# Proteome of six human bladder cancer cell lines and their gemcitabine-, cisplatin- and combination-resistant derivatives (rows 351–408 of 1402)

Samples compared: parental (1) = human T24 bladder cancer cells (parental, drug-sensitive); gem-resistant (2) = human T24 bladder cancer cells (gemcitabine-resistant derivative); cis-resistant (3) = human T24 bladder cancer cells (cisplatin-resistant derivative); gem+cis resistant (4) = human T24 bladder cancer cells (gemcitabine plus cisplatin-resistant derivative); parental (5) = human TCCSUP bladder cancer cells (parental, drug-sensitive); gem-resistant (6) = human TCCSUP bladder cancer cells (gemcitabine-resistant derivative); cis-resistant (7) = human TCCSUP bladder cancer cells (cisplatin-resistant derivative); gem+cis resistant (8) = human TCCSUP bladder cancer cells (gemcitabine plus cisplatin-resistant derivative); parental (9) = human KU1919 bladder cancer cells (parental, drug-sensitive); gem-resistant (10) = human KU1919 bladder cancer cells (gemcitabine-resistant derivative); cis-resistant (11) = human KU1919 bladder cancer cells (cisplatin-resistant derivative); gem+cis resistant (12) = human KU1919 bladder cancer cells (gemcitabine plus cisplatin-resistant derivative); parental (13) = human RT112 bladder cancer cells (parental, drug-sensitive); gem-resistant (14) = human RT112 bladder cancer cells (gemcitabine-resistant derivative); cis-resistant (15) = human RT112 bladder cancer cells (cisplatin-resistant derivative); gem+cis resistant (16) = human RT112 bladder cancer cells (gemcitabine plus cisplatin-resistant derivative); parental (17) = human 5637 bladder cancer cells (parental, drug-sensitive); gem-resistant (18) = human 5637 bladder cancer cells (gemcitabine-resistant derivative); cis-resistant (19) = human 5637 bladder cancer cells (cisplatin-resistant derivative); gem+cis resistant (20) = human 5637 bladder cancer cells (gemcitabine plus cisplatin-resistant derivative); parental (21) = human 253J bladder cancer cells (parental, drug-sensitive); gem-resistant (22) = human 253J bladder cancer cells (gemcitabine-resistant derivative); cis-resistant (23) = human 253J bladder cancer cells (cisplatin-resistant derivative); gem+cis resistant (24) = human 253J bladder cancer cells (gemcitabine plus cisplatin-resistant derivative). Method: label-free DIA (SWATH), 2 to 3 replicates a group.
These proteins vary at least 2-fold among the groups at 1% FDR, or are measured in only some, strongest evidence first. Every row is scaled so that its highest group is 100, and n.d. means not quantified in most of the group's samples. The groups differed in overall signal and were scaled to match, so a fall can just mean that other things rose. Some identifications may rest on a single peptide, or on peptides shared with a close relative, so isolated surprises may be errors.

| gene | protein | parental (1) | gem-resistant (2) | cis-resistant (3) | gem+cis resistant (4) | parental (5) | gem-resistant (6) | cis-resistant (7) | gem+cis resistant (8) | parental (9) | gem-resistant (10) | cis-resistant (11) | gem+cis resistant (12) | parental (13) | gem-resistant (14) | cis-resistant (15) | gem+cis resistant (16) | parental (17) | gem-resistant (18) | cis-resistant (19) | gem+cis resistant (20) | parental (21) | gem-resistant (22) | cis-resistant (23) | gem+cis resistant (24) |
| --- | --- | --- | --- | --- | --- | --- | --- | --- | --- | --- | --- | --- | --- | --- | --- | --- | --- | --- | --- | --- | --- | --- | --- | --- | --- |
| PSMF1 | Proteasome inhibitor PI31 subunit | 24 | 31 | 35 | 33 | 13 | 25 | 21 | 14 | 29 | n.d. | 26 | 29 | 100 | 68 | 63 | 55 | 61 | 54 | 79 | 48 | 22 | 24 | 21 | 14 |
| FAM83H | Protein FAM83H | 28 | n.d. | n.d. | 24 | n.d. | n.d. | n.d. | n.d. | 18 | 20 | 14 | 13 | 38 | 46 | 24 | 34 | 26 | 12 | 70 | 100 | n.d. | n.d. | n.d. | n.d. |
| GDF15 | Growth/differentiation factor 15 | n.d. | n.d. | n.d. | n.d. | 69 | 11 | 19 | 18 | 10 | 13 | 20 | n.d. | n.d. | 22 | n.d. | n.d. | n.d. | n.d. | n.d. | n.d. | 88 | 51 | 100 | 45 |
| LSS | Lanosterol synthase | 18 | 9 | 39 | 20 | 6 | 21 | 28 | 14 | 14 | 14 | 19 | 18 | 24 | 26 | 20 | 24 | 71 | 100 | 59 | 38 | 92 | n.d. | n.d. | n.d. |
| C12orf57 | Protein C10 | 41 | 24 | 37 | 32 | 26 | 28 | 20 | 19 | 41 | 67 | 38 | 52 | 37 | 37 | 30 | 35 | 100 | 27 | 87 | 79 | 26 | 22 | 20 | 15 |
| AAMP | Angio-associated migratory cell protein | 95 | 86 | 100 | 82 | 58 | 26 | 47 | 65 | 82 | 72 | 79 | 67 | 80 | 70 | 81 | 46 | 22 | 21 | 41 | 32 | 21 | 24 | 26 | 22 |
| BRIX1 | Ribosome biogenesis protein BRX1 homolog | 13 | 40 | 23 | 24 | 32 | 25 | 18 | 33 | 49 | 71 | 61 | 100 | 25 | 22 | 13 | 15 | 27 | 21 | 44 | 48 | 20 | 17 | 10 | 24 |
| DDAH1 | N(G),N(G)-dimethylarginine dimethylaminohydrolase 1 | 100 | 79 | 71 | 40 | 23 | 23 | 20 | 27 | 19 | 22 | 26 | 16 | 26 | 40 | 18 | 21 | 11 | 27 | 38 | 26 | 22 | 33 | 32 | 25 |
| DCTN3 | Dynactin subunit 3 | 27 | 53 | 47 | 35 | 21 | 42 | 70 | 34 | 58 | 53 | 100 | 63 | 80 | 77 | 52 | 64 | 10 | 19 | 13 | 15 | 32 | 19 | n.d. | 32 |
| ALDH1L1 | Cytosolic 10-formyltetrahydrofolate dehydrogenase | 25 | 14 | 16 | 13 | 4 | n.d. | 13 | 14 | n.d. | 21 | n.d. | 14 | 59 | 100 | 58 | 91 | n.d. | n.d. | n.d. | n.d. | 43 | n.d. | n.d. | n.d. |
| IGF2R | Cation-independent mannose-6-phosphate receptor | 29 | 29 | 19 | 18 | 100 | 92 | 94 | 46 | 9 | 11 | 18 | 30 | 7 | 25 | 14 | 24 | 31 | 19 | 21 | 31 | 31 | 15 | 20 | 22 |
| CBFB | Core-binding factor subunit beta | 100 | 30 | 32 | 27 | 41 | 16 | 38 | 37 | 24 | 21 | 22 | 21 | 38 | 38 | 42 | 33 | 31 | 20 | 25 | 21 | 9 | 5 | 11 | 7 |
| SELENBP1 | Methanethiol oxidase | 18 | 7 | 10 | 10 | 4 | n.d. | 2 | 3 | n.d. | n.d. | n.d. | n.d. | n.d. | n.d. | 9 | 10 | n.d. | 100 | n.d. | n.d. | n.d. | n.d. | n.d. | n.d. |
| WDR1 | WD repeat-containing protein 1 | 31 | 53 | 43 | 46 | 52 | 66 | 99 | 84 | 49 | 56 | 62 | 73 | 74 | 100 | 24 | 29 | 39 | 49 | 43 | 22 | 52 | 74 | 72 | 67 |
| CSDE1 | Cold shock domain-containing protein E1 | 49 | 34 | 47 | 49 | 34 | 27 | 18 | 20 | 100 | 92 | 54 | 53 | 36 | 41 | 36 | 36 | 42 | 23 | 32 | 32 | 30 | 39 | 33 | 36 |
| TXNRD1 | Thioredoxin reductase 1, cytoplasmic | 34 | 53 | 100 | 28 | 53 | 41 | 54 | 56 | 30 | 20 | 29 | 37 | 26 | 31 | 27 | 27 | 19 | 18 | 14 | 10 | 33 | 65 | 46 | 54 |
| TRIP10 | Cdc42-interacting protein 4 | 58 | n.d. | 22 | 43 | 70 | 56 | 100 | 47 | 40 | 57 | 56 | 36 | 41 | 30 | 40 | 19 | 13 | 50 | 46 | 13 | 65 | 61 | 60 | 98 |
| CBR1 | Carbonyl reductase [NADPH] 1 | 40 | 48 | 68 | 59 | 87 | 59 | 55 | 53 | 71 | 42 | 48 | 56 | 73 | 50 | 29 | 13 | 56 | 91 | 91 | 97 | 81 | 97 | 69 | 100 |
| CD44 | CD44 antigen | 6 | 5 | 7 | 7 | 33 | 100 | 52 | 56 | 81 | 79 | 44 | 33 | 41 | 39 | 25 | 77 | 22 | 89 | 45 | 49 | 82 | 100 | 40 | 52 |
| ANXA6 | Annexin A6 | 69 | 43 | 45 | 44 | 20 | 39 | 46 | 28 | 12 | 23 | 69 | 16 | n.d. | n.d. | n.d. | n.d. | 34 | 100 | n.d. | 9 | 47 | 27 | 33 | 33 |
| PSMD5 | 26S proteasome non-ATPase regulatory subunit 5 | 12 | 62 | 17 | 64 | 35 | 28 | 35 | 32 | 36 | 48 | 49 | 41 | 18 | 26 | 21 | 24 | 26 | 43 | 62 | 64 | 100 | n.d. | n.d. | n.d. |
| USP10 | Ubiquitin carboxyl-terminal hydrolase 10 | 70 | 79 | 88 | 100 | 71 | 22 | 74 | 62 | 90 | 71 | 60 | 46 | 57 | 66 | 93 | 48 | 75 | 55 | 41 | 32 | 27 | 23 | 27 | 35 |
| CTBP1 | C-terminal-binding protein 1 | 17 | 14 | 20 | 22 | 13 | 12 | 20 | 12 | 16 | 19 | 25 | 34 | 78 | 100 | 52 | 31 | 38 | 34 | 20 | 26 | 10 | 21 | 15 | 19 |
| CHORDC1 | Cysteine and histidine-rich domain-containing protein 1 | 56 | 72 | 92 | 60 | 42 | 31 | 31 | 39 | 43 | 41 | 58 | 71 | 56 | 73 | 96 | 72 | 83 | 74 | 100 | 92 | 29 | 27 | 32 | 19 |
| PLS3 | Plastin-3 | 20 | 24 | 15 | 15 | n.d. | 23 | 13 | 23 | 13 | 22 | 8 | 22 | 21 | 9 | 14 | 14 | 27 | 13 | 41 | 31 | 59 | 76 | 100 | 51 |
| MIX23 | Protein MIX23 | 25 | 30 | 26 | n.d. | 18 | 15 | n.d. | 36 | 15 | n.d. | 25 | 8 | 28 | 29 | 35 | 40 | 73 | 47 | 85 | 100 | 57 | 51 | 55 | 37 |
| ARPC1A | Actin-related protein 2/3 complex subunit 1A | 14 | 36 | 22 | 30 | 19 | 46 | 32 | 23 | 68 | 80 | 82 | 100 | 56 | 43 | 48 | 37 | 13 | 28 | 13 | 29 | 14 | 29 | 15 | 21 |
| ITGA6 | Integrin alpha-6 | 19 | 14 | 5 | 14 | 7 | 70 | 24 | 13 | 48 | 100 | 73 | 64 | 10 | 7 | 5 | 12 | 47 | 23 | 57 | 36 | 15 | 13 | n.d. | n.d. |
| LARP7 | La-related protein 7 | 89 | 77 | 84 | 90 | 26 | 20 | 28 | 31 | 21 | 25 | 30 | 26 | 23 | 17 | 17 | 23 | 43 | 66 | 62 | 69 | 98 | 83 | 75 | 100 |
| TP53BP1 | TP53-binding protein 1 | 77 | 38 | 32 | 38 | 92 | 40 | 38 | 41 | 59 | 69 | 51 | 62 | 35 | 16 | 18 | 18 | 100 | 83 | 44 | 59 | 33 | 42 | 44 | 40 |
| CAT | Catalase | 31 | 24 | 19 | 22 | 36 | 100 | 35 | 34 | 17 | 14 | 16 | 20 | 33 | 51 | 39 | 46 | 34 | 25 | 29 | 83 | 15 | 63 | 15 | 25 |
| YWHAE | 14-3-3 protein epsilon | 28 | 33 | 38 | 35 | 24 | 34 | 29 | 24 | 61 | 58 | 41 | 43 | 24 | 33 | 34 | 35 | 17 | 13 | 23 | 27 | 68 | 100 | 93 | 52 |
| GGCT | Gamma-glutamylcyclotransferase | 16 | 12 | 14 | 11 | 12 | 40 | 15 | 14 | 29 | 29 | 23 | 29 | 63 | 100 | 94 | 84 | 27 | 15 | 46 | 19 | 30 | 23 | 26 | 28 |
| TJP1 | Tight junction protein 1 | 40 | 21 | 21 | 33 | 24 | 20 | 22 | 24 | 58 | 100 | 40 | 56 | 43 | 36 | 40 | 42 | 28 | 25 | 34 | 26 | 27 | 41 | 12 | 43 |
| PGM1 | Phosphoglucomutase-1 | 55 | 83 | 84 | 49 | 75 | 73 | 44 | 47 | 56 | 100 | 48 | 95 | n.d. | n.d. | n.d. | n.d. | 10 | 11 | 32 | 42 | 40 | 61 | 51 | 49 |
| CIAO2B | Cytosolic iron-sulfur assembly component 2B | 73 | 31 | 62 | 51 | 100 | 79 | 80 | 64 | 42 | 56 | 90 | 50 | 64 | 39 | 58 | 51 | 26 | 12 | 27 | 42 | 38 | 33 | 40 | 32 |
| COL12A1 | Collagen alpha-1(XII) chain | 32 | 41 | 34 | 41 | 43 | 50 | 13 | 19 | n.d. | n.d. | n.d. | n.d. | 49 | 37 | 15 | 13 | 32 | 88 | 41 | 15 | 49 | 59 | 65 | 100 |
| CSTB | Cystatin-B | 25 | 16 | 30 | 21 | 78 | 70 | 55 | 56 | 14 | 34 | 32 | 56 | 98 | 66 | 48 | 100 | 51 | 38 | 43 | 62 | 22 | 38 | 31 | 27 |
| STUB1 | E3 ubiquitin-protein ligase CHIP | 53 | 54 | 62 | 67 | 92 | 87 | 23 | 42 | 58 | 61 | 75 | 73 | 35 | 32 | 30 | 37 | 22 | 45 | 47 | 91 | 84 | 75 | 74 | 100 |
| RPS23 | Small ribosomal subunit protein uS12 | 75 | 79 | 100 | 95 | 58 | 47 | 72 | 72 | 35 | 27 | 24 | 17 | 69 | 69 | 43 | 55 | 44 | 30 | 28 | 26 | 79 | 76 | 80 | 71 |
| GOLGA2 | Golgin subfamily A member 2 | 26 | 20 | 14 | 20 | 57 | 95 | 73 | 100 | 12 | 28 | 31 | 31 | 49 | 40 | 33 | n.d. | 35 | 47 | 27 | 21 | 74 | 67 | 68 | 73 |
| ISYNA1 | Inositol-3-phosphate synthase 1 | n.d. | n.d. | n.d. | n.d. | 27 | 23 | 17 | 19 | 36 | 24 | 100 | 57 | 25 | 11 | 14 | 9 | 41 | 34 | n.d. | n.d. | 57 | 93 | 89 | 73 |
| FH | Fumarate hydratase, mitochondrial | 11 | 25 | 24 | 31 | 58 | 48 | 69 | 100 | 26 | 30 | 17 | 31 | 28 | 29 | 27 | 45 | 23 | 34 | 31 | 28 | 24 | 27 | 29 | 33 |
| SSRP1 | FACT complex subunit SSRP1 | 47 | 69 | 62 | 62 | 45 | 51 | 61 | 90 | 32 | 38 | 44 | 41 | 52 | 39 | 53 | 44 | 62 | 100 | 51 | 49 | 15 | 20 | 17 | 33 |
| WDFY1 | WD repeat and FYVE domain-containing protein 1 | 12 | 21 | 17 | 13 | 89 | 81 | 100 | 39 | 35 | 44 | 46 | 42 | 42 | 34 | 38 | 31 | 18 | 31 | 32 | 32 | 71 | 67 | 45 | 50 |
| P3H1 | Prolyl 3-hydroxylase 1 | 56 | 47 | 28 | 34 | 100 | 63 | 54 | 56 | n.d. | 7 | 12 | 16 | 45 | 41 | 20 | n.d. | 13 | 12 | 30 | n.d. | n.d. | 67 | n.d. | n.d. |
| CAVIN1 | Caveolae-associated protein 1 | 61 | 43 | 46 | 45 | 43 | 63 | 94 | 100 | 50 | 71 | 42 | 75 | 20 | 14 | 33 | 35 | 100 | 72 | 86 | 51 | 48 | 33 | 32 | 54 |
| ACSL4 | Long-chain-fatty-acid--CoA ligase 4 | 65 | 54 | 56 | 39 | 16 | 14 | 53 | 14 | 38 | 40 | 23 | 27 | 49 | 100 | 40 | 36 | 10 | 21 | 45 | 64 | 39 | 39 | 43 | 71 |
| FAF1 | FAS-associated factor 1 | 43 | 100 | 67 | 75 | 52 | 52 | 20 | 38 | 61 | 84 | 59 | 82 | 22 | 17 | 21 | 42 | 24 | 35 | 51 | 54 | 32 | 39 | 59 | 31 |
| HMGB1 | High mobility group protein B1 | 12 | 19 | 14 | 16 | 18 | 17 | 19 | 20 | 28 | 27 | 25 | 20 | 21 | 25 | 29 | 45 | 100 | 50 | 51 | 52 | 19 | 28 | 35 | 26 |
| NCBP1 | Nuclear cap-binding protein subunit 1 | 14 | 29 | 11 | 21 | 30 | 27 | 24 | 24 | 9 | 19 | 23 | 17 | 19 | 25 | 16 | 14 | 20 | 40 | 28 | 100 | 24 | 8 | 22 | 13 |
| HNRNPC | Heterogeneous nuclear ribonucleoproteins C1/C2 | 12 | 13 | 12 | 12 | 4 | 8 | 7 | 7 | 9 | 9 | 9 | 11 | 6 | 11 | 11 | 12 | 9 | 9 | 7 | 6 | 58 | 100 | 86 | 64 |
| HSPA5 | Endoplasmic reticulum chaperone BiP | 33 | 43 | 36 | 51 | 74 | 65 | 64 | 67 | 60 | 66 | 61 | 70 | 39 | 41 | 27 | 34 | 69 | 73 | 100 | 97 | 61 | 70 | 87 | 55 |
| FAM107B | Protein FAM107B | 40 | 34 | 15 | 32 | n.d. | n.d. | n.d. | n.d. | 12 | 18 | 8 | 26 | 40 | 23 | n.d. | n.d. | 7 | 24 | n.d. | 14 | 48 | 100 | 52 | 63 |
| DUT | Deoxyuridine 5'-triphosphate nucleotidohydrolase, mitochondrial | 53 | 39 | 60 | 31 | 33 | 14 | 24 | 30 | 100 | 78 | 61 | 77 | 45 | 36 | 67 | 52 | 39 | 16 | 23 | 52 | 26 | 11 | 32 | 37 |
| ACAT1 | Acetyl-CoA acetyltransferase, mitochondrial | 20 | 24 | 31 | 45 | 27 | 67 | 47 | 56 | 44 | 27 | 24 | 27 | 20 | 18 | 26 | 28 | 15 | 15 | 11 | 17 | 46 | 82 | 100 | 61 |
| KCTD12 | BTB/POZ domain-containing protein KCTD12 | 100 | n.d. | n.d. | n.d. | 41 | 35 | n.d. | n.d. | 39 | 9 | 58 | 7 | n.d. | n.d. | 49 | n.d. | 18 | 13 | 48 | 38 | 17 | 14 | 9 | 30 |
| DIS3 | Exosome complex exonuclease RRP44 | 55 | 63 | 49 | 94 | 91 | 58 | 38 | 71 | 65 | 51 | 93 | 45 | 39 | 28 | 26 | 47 | 72 | 83 | 100 | 99 | 26 | 25 | 25 | 26 |